**Liver acylcarnitines in high-fat/high-sucrose-fed rats after hepatic ChREBP knockdown**

Male obese-prone Sprague Dawley rats were fed a high-fat/high-sucrose diet and then given repeated injections of saline, a non-targeting control siRNA, or an siRNA against ChREBP. Each siRNA was coupled to GalNAc, which directs it to hepatocytes. ChREBP is a transcription factor that switches on genes of glycolysis, fructose metabolism and fat synthesis when carbohydrate is plentiful. Acylcarnitines, the carnitine-bound forms of fatty acids used to move them into mitochondria for oxidation, were measured in liver by targeted mass spectrometry.

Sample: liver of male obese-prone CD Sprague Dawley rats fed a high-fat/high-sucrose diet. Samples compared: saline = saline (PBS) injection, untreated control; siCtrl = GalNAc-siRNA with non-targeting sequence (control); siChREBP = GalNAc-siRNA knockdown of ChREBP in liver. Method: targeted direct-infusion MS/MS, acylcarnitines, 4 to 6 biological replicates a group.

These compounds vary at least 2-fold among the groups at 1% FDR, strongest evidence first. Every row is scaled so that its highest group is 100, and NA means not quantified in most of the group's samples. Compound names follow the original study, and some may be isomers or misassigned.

* CAR 16:2 [saline = 15, siCtrl = 24, siChREBP = 100]
* CAR 16:1 [saline = 20, siCtrl = 28, siChREBP = 100]
* CAR 14:0 [saline = 22, siCtrl = 23, siChREBP = 100]
* CAR 14:1 [saline = 23, siCtrl = 27, siChREBP = 100]
* CAR 16:0 [saline = 23, siCtrl = 24, siChREBP = 100]
* CAR 18:2 [saline = 24, siCtrl = 26, siChREBP = 100]
* CAR 14:2 [saline = 21, siCtrl = 49, siChREBP = 100]
* CAR 18:3 [saline = 23, siCtrl = 27, siChREBP = 100]
* CAR 18:1 [saline = 23, siCtrl = 29, siChREBP = 100]
* CAR 20:1 [saline = 22, siCtrl = 27, siChREBP = 100]
* CAR 8:0 [saline = 33, siCtrl = 52, siChREBP = 100]
* CAR 12:0 [saline = 28, siCtrl = 31, siChREBP = 100]
* CAR 20:2 [saline = 25, siCtrl = 31, siChREBP = 100]
* CAR 4:0 [saline = 100, siCtrl = 82, siChREBP = 44]
* CAR 12:1 [saline = 38, siCtrl = 45, siChREBP = 100]
* CAR 18:0 [saline = 32, siCtrl = 36, siChREBP = 100]
* CAR 20:0 [saline = 31, siCtrl = 34, siChREBP = 100]
* CAR DC7:0 [saline = 45, siCtrl = 63, siChREBP = 100]

Long-chain acylcarnitines from C14 to C20 are highest after ChREBP knockdown, roughly three- to sevenfold above saline, while the control siRNA and saline livers are broadly similar. Butyrylcarnitine (CAR 4:0) runs the other way and is lowest after knockdown. A plausible reading is more fatty acid entering mitochondria once lipogenesis is suppressed, but the profile alone cannot distinguish faster uptake into mitochondria from slower beta-oxidation.